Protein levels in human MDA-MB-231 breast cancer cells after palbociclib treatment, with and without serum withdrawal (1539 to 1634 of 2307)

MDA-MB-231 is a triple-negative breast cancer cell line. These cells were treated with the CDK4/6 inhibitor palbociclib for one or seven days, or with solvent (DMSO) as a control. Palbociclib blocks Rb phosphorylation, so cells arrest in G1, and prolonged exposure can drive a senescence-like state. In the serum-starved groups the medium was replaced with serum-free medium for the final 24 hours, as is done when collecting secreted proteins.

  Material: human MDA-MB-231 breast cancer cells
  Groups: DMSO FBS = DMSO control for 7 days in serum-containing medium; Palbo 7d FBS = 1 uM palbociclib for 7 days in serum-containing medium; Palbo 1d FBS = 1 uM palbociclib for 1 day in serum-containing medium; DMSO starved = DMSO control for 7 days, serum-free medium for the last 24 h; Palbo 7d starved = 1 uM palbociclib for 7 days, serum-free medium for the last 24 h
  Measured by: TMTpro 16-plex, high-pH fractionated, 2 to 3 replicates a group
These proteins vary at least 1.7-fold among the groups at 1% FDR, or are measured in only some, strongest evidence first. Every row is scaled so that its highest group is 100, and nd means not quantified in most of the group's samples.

{"gene": "NSA2", "protein": "Ribosome biogenesis protein NSA2 homolog", "DMSO FBS": 100, "Palbo 7d FBS": 54, "Palbo 1d FBS": 94, "DMSO starved": 87, "Palbo 7d starved": 54}
{"gene": "ZFP91", "protein": "E3 ubiquitin-protein ligase ZFP91", "DMSO FBS": 93, "Palbo 7d FBS": 51, "Palbo 1d FBS": 86, "DMSO starved": 100, "Palbo 7d starved": 54}
{"gene": "DHX40", "protein": "Probable ATP-dependent RNA helicase DHX40", "DMSO FBS": 94, "Palbo 7d FBS": 54, "Palbo 1d FBS": 86, "DMSO starved": 100, "Palbo 7d starved": 61}
{"gene": "ARHGAP24", "protein": "Rho GTPase-activating protein 24", "DMSO FBS": 55, "Palbo 7d FBS": 100, "Palbo 1d FBS": 60, "DMSO starved": 50, "Palbo 7d starved": 93}
{"gene": "PTPRG", "protein": "Receptor-type tyrosine-protein phosphatase gamma", "DMSO FBS": 56, "Palbo 7d FBS": 100, "Palbo 1d FBS": 51, "DMSO starved": 52, "Palbo 7d starved": 88}
{"gene": "DDX5", "protein": "Probable ATP-dependent RNA helicase DDX5", "DMSO FBS": 100, "Palbo 7d FBS": 42, "Palbo 1d FBS": 86, "DMSO starved": 84, "Palbo 7d starved": 46}
{"gene": "ZNF511", "protein": "Zinc finger protein 511", "DMSO FBS": 100, "Palbo 7d FBS": 52, "Palbo 1d FBS": 89, "DMSO starved": 95, "Palbo 7d starved": 55}
{"gene": "SSH3", "protein": "Protein phosphatase Slingshot homolog 3", "DMSO FBS": 54, "Palbo 7d FBS": 94, "Palbo 1d FBS": 58, "DMSO starved": 67, "Palbo 7d starved": 100}
{"gene": "RHOQ", "protein": "Rho-related GTP-binding protein RhoQ", "DMSO FBS": 49, "Palbo 7d FBS": 100, "Palbo 1d FBS": 58, "DMSO starved": 50, "Palbo 7d starved": 81}
{"gene": "ATP1B1", "protein": "Sodium/potassium-transporting ATPase subunit beta-1", "DMSO FBS": 46, "Palbo 7d FBS": 100, "Palbo 1d FBS": 47, "DMSO starved": 49, "Palbo 7d starved": 89}
{"gene": "PRP4K", "protein": "Serine/threonine-protein kinase PRP4 homolog", "DMSO FBS": 100, "Palbo 7d FBS": 52, "Palbo 1d FBS": 94, "DMSO starved": 90, "Palbo 7d starved": 53}
{"gene": "ACAD8", "protein": "Isobutyryl-CoA dehydrogenase, mitochondrial", "DMSO FBS": 56, "Palbo 7d FBS": 93, "Palbo 1d FBS": 55, "DMSO starved": 58, "Palbo 7d starved": 100}
{"gene": "SREK1IP1", "protein": "Protein SREK1IP1", "DMSO FBS": 96, "Palbo 7d FBS": 49, "Palbo 1d FBS": 100, "DMSO starved": 96, "Palbo 7d starved": 48}
{"gene": "FCHSD1", "protein": "F-BAR and double SH3 domains protein 1", "DMSO FBS": 61, "Palbo 7d FBS": 98, "Palbo 1d FBS": 54, "DMSO starved": 66, "Palbo 7d starved": 100}
{"gene": "NDUFA4", "protein": "Cytochrome c oxidase subunit NDUFA4", "DMSO FBS": 57, "Palbo 7d FBS": 90, "Palbo 1d FBS": 55, "DMSO starved": 58, "Palbo 7d starved": 100}
{"gene": "IVNS1ABP", "protein": "Influenza virus NS1A-binding protein", "DMSO FBS": 100, "Palbo 7d FBS": 53, "Palbo 1d FBS": 74, "DMSO starved": 81, "Palbo 7d starved": 58}
{"gene": "SLC1A5", "protein": "Neutral amino acid transporter B(0)", "DMSO FBS": 100, "Palbo 7d FBS": 64, "Palbo 1d FBS": 87, "DMSO starved": 79, "Palbo 7d starved": 52}
{"gene": "RBM12", "protein": "RNA-binding protein 12", "DMSO FBS": 100, "Palbo 7d FBS": 54, "Palbo 1d FBS": 89, "DMSO starved": 91, "Palbo 7d starved": 56}
{"gene": "ATP13A1", "protein": "Endoplasmic reticulum transmembrane helix translocase", "DMSO FBS": 57, "Palbo 7d FBS": 100, "Palbo 1d FBS": 57, "DMSO starved": 55, "Palbo 7d starved": 95}
{"gene": "SLC38A7", "protein": "Sodium-coupled neutral amino acid transporter 7", "DMSO FBS": 45, "Palbo 7d FBS": 97, "Palbo 1d FBS": 63, "DMSO starved": 51, "Palbo 7d starved": 100}
{"gene": "ZNF207", "protein": "BUB3-interacting and GLEBS motif-containing protein ZNF207", "DMSO FBS": 100, "Palbo 7d FBS": 53, "Palbo 1d FBS": 87, "DMSO starved": 84, "Palbo 7d starved": 55}
{"gene": "MGLL", "protein": "Monoglyceride lipase", "DMSO FBS": 60, "Palbo 7d FBS": 100, "Palbo 1d FBS": 64, "DMSO starved": 53, "Palbo 7d starved": 86}
{"gene": "SNRNP40", "protein": "U5 small nuclear ribonucleoprotein 40 kDa protein", "DMSO FBS": 100, "Palbo 7d FBS": 55, "Palbo 1d FBS": 87, "DMSO starved": 93, "Palbo 7d starved": 58}
{"gene": "MAT2A", "protein": "S-adenosylmethionine synthase isoform type-2", "DMSO FBS": 100, "Palbo 7d FBS": 52, "Palbo 1d FBS": 95, "DMSO starved": 92, "Palbo 7d starved": 57}
{"gene": "EDF1", "protein": "Endothelial differentiation-related factor 1", "DMSO FBS": 98, "Palbo 7d FBS": 50, "Palbo 1d FBS": 100, "DMSO starved": 84, "Palbo 7d starved": 54}
{"gene": "U2SURP", "protein": "U2 snRNP-associated SURP motif-containing protein", "DMSO FBS": 100, "Palbo 7d FBS": 55, "Palbo 1d FBS": 88, "DMSO starved": 89, "Palbo 7d starved": 55}
{"gene": "CBFB", "protein": "Core-binding factor subunit beta", "DMSO FBS": 100, "Palbo 7d FBS": 52, "Palbo 1d FBS": 81, "DMSO starved": 94, "Palbo 7d starved": 55}
{"gene": "ZNF428", "protein": "Zinc finger protein 428", "DMSO FBS": 94, "Palbo 7d FBS": 53, "Palbo 1d FBS": 80, "DMSO starved": 100, "Palbo 7d starved": 68}
{"gene": "USP3", "protein": "Ubiquitin carboxyl-terminal hydrolase 3", "DMSO FBS": 100, "Palbo 7d FBS": 55, "Palbo 1d FBS": 86, "DMSO starved": 90, "Palbo 7d starved": 56}
{"gene": "UBTD1", "protein": "Ubiquitin domain-containing protein 1", "DMSO FBS": 53, "Palbo 7d FBS": 100, "Palbo 1d FBS": 58, "DMSO starved": 58, "Palbo 7d starved": 82}
{"gene": "FBN1", "protein": "Fibrillin-1", "DMSO FBS": 50, "Palbo 7d FBS": 91, "Palbo 1d FBS": 65, "DMSO starved": 55, "Palbo 7d starved": 100}
{"gene": "CMC1", "protein": "COX assembly mitochondrial protein homolog", "DMSO FBS": 54, "Palbo 7d FBS": 93, "Palbo 1d FBS": 52, "DMSO starved": 55, "Palbo 7d starved": 100}
{"gene": "PNN", "protein": "Pinin", "DMSO FBS": 100, "Palbo 7d FBS": 51, "Palbo 1d FBS": 89, "DMSO starved": 88, "Palbo 7d starved": 49}
{"gene": "FMNL2", "protein": "Formin-like protein 2", "DMSO FBS": 54, "Palbo 7d FBS": 87, "Palbo 1d FBS": 58, "DMSO starved": 63, "Palbo 7d starved": 100}
{"gene": "PCGF6", "protein": "Polycomb group RING finger protein 6", "DMSO FBS": 100, "Palbo 7d FBS": 46, "Palbo 1d FBS": 79, "DMSO starved": 91, "Palbo 7d starved": 48}
{"gene": "CWF19L2", "protein": "CWF19-like protein 2", "DMSO FBS": 100, "Palbo 7d FBS": 46, "Palbo 1d FBS": 69, "DMSO starved": 76, "Palbo 7d starved": 45}
{"gene": "MCM7", "protein": "DNA replication licensing factor MCM7", "DMSO FBS": 100, "Palbo 7d FBS": 56, "Palbo 1d FBS": 58, "DMSO starved": 99, "Palbo 7d starved": 58}
{"gene": "COL4A1", "protein": "Collagen alpha-1(IV) chain", "DMSO FBS": 52, "Palbo 7d FBS": 89, "Palbo 1d FBS": 61, "DMSO starved": 52, "Palbo 7d starved": 100}
{"gene": "ORC3", "protein": "Origin recognition complex subunit 3", "DMSO FBS": 100, "Palbo 7d FBS": 56, "Palbo 1d FBS": 96, "DMSO starved": 93, "Palbo 7d starved": 56}
{"gene": "TAF8", "protein": "Transcription initiation factor TFIID subunit 8", "DMSO FBS": 97, "Palbo 7d FBS": 51, "Palbo 1d FBS": 81, "DMSO starved": 100, "Palbo 7d starved": 56}
{"gene": "FMNL1", "protein": "Formin-like protein 1", "DMSO FBS": 83, "Palbo 7d FBS": 55, "Palbo 1d FBS": 86, "DMSO starved": 100, "Palbo 7d starved": 54}
{"gene": "HABP4", "protein": "Intracellular hyaluronan-binding protein 4", "DMSO FBS": 55, "Palbo 7d FBS": 97, "Palbo 1d FBS": 60, "DMSO starved": 58, "Palbo 7d starved": 100}
{"gene": "RAB43", "protein": "Ras-related protein Rab-43", "DMSO FBS": 52, "Palbo 7d FBS": 100, "Palbo 1d FBS": 62, "DMSO starved": 63, "Palbo 7d starved": 74}
{"gene": "CAMK4", "protein": "Calcium/calmodulin-dependent protein kinase type IV", "DMSO FBS": 100, "Palbo 7d FBS": 55, "Palbo 1d FBS": 77, "DMSO starved": 88, "Palbo 7d starved": 53}
{"gene": "DNAJC7", "protein": "DnaJ homolog subfamily C member 7", "DMSO FBS": 100, "Palbo 7d FBS": 54, "Palbo 1d FBS": 94, "DMSO starved": 83, "Palbo 7d starved": 53}
{"gene": "SLC9A1", "protein": "Sodium/hydrogen exchanger 1", "DMSO FBS": 52, "Palbo 7d FBS": 100, "Palbo 1d FBS": 59, "DMSO starved": 56, "Palbo 7d starved": 87}
{"gene": "SUDS3", "protein": "Sin3 histone deacetylase corepressor complex component SDS3", "DMSO FBS": 90, "Palbo 7d FBS": 55, "Palbo 1d FBS": 75, "DMSO starved": 100, "Palbo 7d starved": 56}
{"gene": "SSB", "protein": "Lupus La protein", "DMSO FBS": 91, "Palbo 7d FBS": 51, "Palbo 1d FBS": 100, "DMSO starved": 82, "Palbo 7d starved": 54}
{"gene": "TFB2M", "protein": "Dimethyladenosine transferase 2, mitochondrial", "DMSO FBS": 92, "Palbo 7d FBS": 56, "Palbo 1d FBS": 100, "DMSO starved": 77, "Palbo 7d starved": 54}
{"gene": "TSPAN6", "protein": "Tetraspanin-6", "DMSO FBS": 53, "Palbo 7d FBS": 92, "Palbo 1d FBS": 55, "DMSO starved": 65, "Palbo 7d starved": 100}
{"gene": "HLTF", "protein": "Helicase-like transcription factor", "DMSO FBS": 100, "Palbo 7d FBS": 58, "Palbo 1d FBS": 75, "DMSO starved": 99, "Palbo 7d starved": 56}
{"gene": "POLE", "protein": "DNA polymerase epsilon catalytic subunit A", "DMSO FBS": 100, "Palbo 7d FBS": 50, "Palbo 1d FBS": 65, "DMSO starved": 97, "Palbo 7d starved": 49}
{"gene": "MATR3", "protein": "Matrin-3", "DMSO FBS": 100, "Palbo 7d FBS": 54, "Palbo 1d FBS": 89, "DMSO starved": 93, "Palbo 7d starved": 53}
{"gene": "TUBB6", "protein": "Tubulin beta-6 chain", "DMSO FBS": 58, "Palbo 7d FBS": 100, "Palbo 1d FBS": 61, "DMSO starved": 55, "Palbo 7d starved": 95}
{"gene": "POGK", "protein": "Pogo transposable element with KRAB domain", "DMSO FBS": 100, "Palbo 7d FBS": 48, "Palbo 1d FBS": 84, "DMSO starved": 83, "Palbo 7d starved": 50}
{"gene": "U2AF1", "protein": "Splicing factor U2AF 35 kDa subunit", "DMSO FBS": 100, "Palbo 7d FBS": 54, "Palbo 1d FBS": 93, "DMSO starved": 98, "Palbo 7d starved": 61}
{"gene": "FN3KRP", "protein": "Ketosamine-3-kinase", "DMSO FBS": 64, "Palbo 7d FBS": 93, "Palbo 1d FBS": 54, "DMSO starved": 72, "Palbo 7d starved": 100}
{"gene": "SRPK1", "protein": "SRSF protein kinase 1", "DMSO FBS": 100, "Palbo 7d FBS": 57, "Palbo 1d FBS": 93, "DMSO starved": 78, "Palbo 7d starved": 53}
{"gene": "DIS3", "protein": "Exosome complex exonuclease RRP44", "DMSO FBS": 98, "Palbo 7d FBS": 55, "Palbo 1d FBS": 100, "DMSO starved": 90, "Palbo 7d starved": 57}
{"gene": "SURF6", "protein": "Surfeit locus protein 6", "DMSO FBS": 95, "Palbo 7d FBS": 50, "Palbo 1d FBS": 100, "DMSO starved": 72, "Palbo 7d starved": 51}
{"gene": "BAK1", "protein": "Bcl-2 homologous antagonist/killer", "DMSO FBS": 56, "Palbo 7d FBS": 100, "Palbo 1d FBS": 61, "DMSO starved": 54, "Palbo 7d starved": 93}
{"gene": "CEP78", "protein": "Centrosomal protein of 78 kDa", "DMSO FBS": 100, "Palbo 7d FBS": 40, "Palbo 1d FBS": 64, "DMSO starved": 83, "Palbo 7d starved": 51}
{"gene": "RSBN1", "protein": "Lysine-specific demethylase 9", "DMSO FBS": 100, "Palbo 7d FBS": 62, "Palbo 1d FBS": 96, "DMSO starved": 100, "Palbo 7d starved": 56}
{"gene": "RSRC2", "protein": "Arginine/serine-rich coiled-coil protein 2", "DMSO FBS": 100, "Palbo 7d FBS": 53, "Palbo 1d FBS": 85, "DMSO starved": 94, "Palbo 7d starved": 55}
{"gene": "DPY30", "protein": "Protein dpy-30 homolog", "DMSO FBS": 100, "Palbo 7d FBS": 53, "Palbo 1d FBS": 89, "DMSO starved": 91, "Palbo 7d starved": 57}
{"gene": "TPRG1L", "protein": "Tumor protein p63-regulated gene 1-like protein", "DMSO FBS": 53, "Palbo 7d FBS": 100, "Palbo 1d FBS": 54, "DMSO starved": 54, "Palbo 7d starved": 83}
{"gene": "GNG12", "protein": "Guanine nucleotide-binding protein G(I)/G(S)/G(O) subunit gamma-12", "DMSO FBS": 57, "Palbo 7d FBS": 95, "Palbo 1d FBS": 56, "DMSO starved": 61, "Palbo 7d starved": 100}
{"gene": "JAK1", "protein": "Tyrosine-protein kinase JAK1", "DMSO FBS": 56, "Palbo 7d FBS": 100, "Palbo 1d FBS": 51, "DMSO starved": 60, "Palbo 7d starved": 75}
{"gene": "UGGT1", "protein": "UDP-glucose:glycoprotein glucosyltransferase 1", "DMSO FBS": 56, "Palbo 7d FBS": 100, "Palbo 1d FBS": 58, "DMSO starved": 57, "Palbo 7d starved": 100}
{"gene": "TPR", "protein": "Nucleoprotein TPR", "DMSO FBS": 100, "Palbo 7d FBS": 54, "Palbo 1d FBS": 77, "DMSO starved": 86, "Palbo 7d starved": 54}
{"gene": "NELFCD", "protein": "Negative elongation factor C/D", "DMSO FBS": 100, "Palbo 7d FBS": 52, "Palbo 1d FBS": 97, "DMSO starved": 98, "Palbo 7d starved": 54}
{"gene": "KYNU", "protein": "Kynureninase", "DMSO FBS": 54, "Palbo 7d FBS": 100, "Palbo 1d FBS": 48, "DMSO starved": 61, "Palbo 7d starved": 98}
{"gene": "NIP7", "protein": "60S ribosome subunit biogenesis protein NIP7 homolog", "DMSO FBS": 92, "Palbo 7d FBS": 53, "Palbo 1d FBS": 100, "DMSO starved": 80, "Palbo 7d starved": 54}
{"gene": "MED17", "protein": "Mediator of RNA polymerase II transcription subunit 17", "DMSO FBS": 100, "Palbo 7d FBS": 59, "Palbo 1d FBS": 91, "DMSO starved": 91, "Palbo 7d starved": 55}
{"gene": "IGFBP4", "protein": "Insulin-like growth factor-binding protein 4", "DMSO FBS": 55, "Palbo 7d FBS": 91, "Palbo 1d FBS": 59, "DMSO starved": 69, "Palbo 7d starved": 100}
{"gene": "GPALPP1", "protein": "GPALPP motifs-containing protein 1", "DMSO FBS": 100, "Palbo 7d FBS": 55, "Palbo 1d FBS": 84, "DMSO starved": 96, "Palbo 7d starved": 58}
{"gene": "CTIF", "protein": "CBP80/20-dependent translation initiation factor", "DMSO FBS": 54, "Palbo 7d FBS": 96, "Palbo 1d FBS": 71, "DMSO starved": 57, "Palbo 7d starved": 100}
{"gene": "GMEB1", "protein": "Glucocorticoid modulatory element-binding protein 1", "DMSO FBS": 97, "Palbo 7d FBS": 55, "Palbo 1d FBS": 78, "DMSO starved": 100, "Palbo 7d starved": 57}
{"gene": "ANTXR1", "protein": "Anthrax toxin receptor 1", "DMSO FBS": 59, "Palbo 7d FBS": 100, "Palbo 1d FBS": 56, "DMSO starved": 54, "Palbo 7d starved": 71}
{"gene": "CDT1", "protein": "DNA replication factor Cdt1", "DMSO FBS": 87, "Palbo 7d FBS": 46, "Palbo 1d FBS": 45, "DMSO starved": 100, "Palbo 7d starved": 47}
{"gene": "LIMS2", "protein": "LIM and senescent cell antigen-like-containing domain protein 2", "DMSO FBS": 53, "Palbo 7d FBS": 89, "Palbo 1d FBS": 53, "DMSO starved": 60, "Palbo 7d starved": 100}
{"gene": "RAB4B", "protein": "Ras-related protein Rab-4B", "DMSO FBS": 53, "Palbo 7d FBS": 100, "Palbo 1d FBS": 52, "DMSO starved": 58, "Palbo 7d starved": 100}
{"gene": "SCAF8", "protein": "SR-related and CTD-associated factor 8", "DMSO FBS": 100, "Palbo 7d FBS": 56, "Palbo 1d FBS": 93, "DMSO starved": 98, "Palbo 7d starved": 57}
{"gene": "SEH1L", "protein": "Nucleoporin SEH1", "DMSO FBS": 100, "Palbo 7d FBS": 55, "Palbo 1d FBS": 82, "DMSO starved": 82, "Palbo 7d starved": 55}
{"gene": "MAP2K2", "protein": "Dual specificity mitogen-activated protein kinase kinase 2", "DMSO FBS": 55, "Palbo 7d FBS": 91, "Palbo 1d FBS": 68, "DMSO starved": 59, "Palbo 7d starved": 100}
{"gene": "CISD1", "protein": "CDGSH iron-sulfur domain-containing protein 1", "DMSO FBS": 50, "Palbo 7d FBS": 87, "Palbo 1d FBS": 56, "DMSO starved": 53, "Palbo 7d starved": 100}
{"gene": "ALDOC", "protein": "Fructose-bisphosphate aldolase C", "DMSO FBS": 57, "Palbo 7d FBS": 99, "Palbo 1d FBS": 56, "DMSO starved": 64, "Palbo 7d starved": 100}
{"gene": "PLXNA1", "protein": "Plexin-A1", "DMSO FBS": 53, "Palbo 7d FBS": 100, "Palbo 1d FBS": 61, "DMSO starved": 68, "Palbo 7d starved": 78}
{"gene": "ATRN", "protein": "Attractin", "DMSO FBS": 50, "Palbo 7d FBS": 100, "Palbo 1d FBS": 56, "DMSO starved": 56, "Palbo 7d starved": 74}
{"gene": "PFKL", "protein": "ATP-dependent 6-phosphofructokinase, liver type", "DMSO FBS": 56, "Palbo 7d FBS": 94, "Palbo 1d FBS": 57, "DMSO starved": 57, "Palbo 7d starved": 100}
{"gene": "GPX1", "protein": "Glutathione peroxidase 1", "DMSO FBS": 71, "Palbo 7d FBS": 91, "Palbo 1d FBS": 75, "DMSO starved": 50, "Palbo 7d starved": 100}
{"gene": "PLOD1", "protein": "Procollagen-lysine,2-oxoglutarate 5-dioxygenase 1", "DMSO FBS": 58, "Palbo 7d FBS": 100, "Palbo 1d FBS": 60, "DMSO starved": 56, "Palbo 7d starved": 98}
{"gene": "ELL2", "protein": "RNA polymerase II elongation factor ELL2", "DMSO FBS": 100, "Palbo 7d FBS": 62, "Palbo 1d FBS": 92, "DMSO starved": 97, "Palbo 7d starved": 53}
{"gene": "B2M", "protein": "Beta-2-microglobulin", "DMSO FBS": 53, "Palbo 7d FBS": 100, "Palbo 1d FBS": 50, "DMSO starved": 58, "Palbo 7d starved": 100}
{"gene": "NSD3", "protein": "Histone-lysine N-methyltransferase NSD3", "DMSO FBS": 100, "Palbo 7d FBS": 58, "Palbo 1d FBS": 82, "DMSO starved": 92, "Palbo 7d starved": 55}
{"gene": "NIPSNAP3A", "protein": "Protein NipSnap homolog 3A", "DMSO FBS": 39, "Palbo 7d FBS": 94, "Palbo 1d FBS": 44, "DMSO starved": 47, "Palbo 7d starved": 100}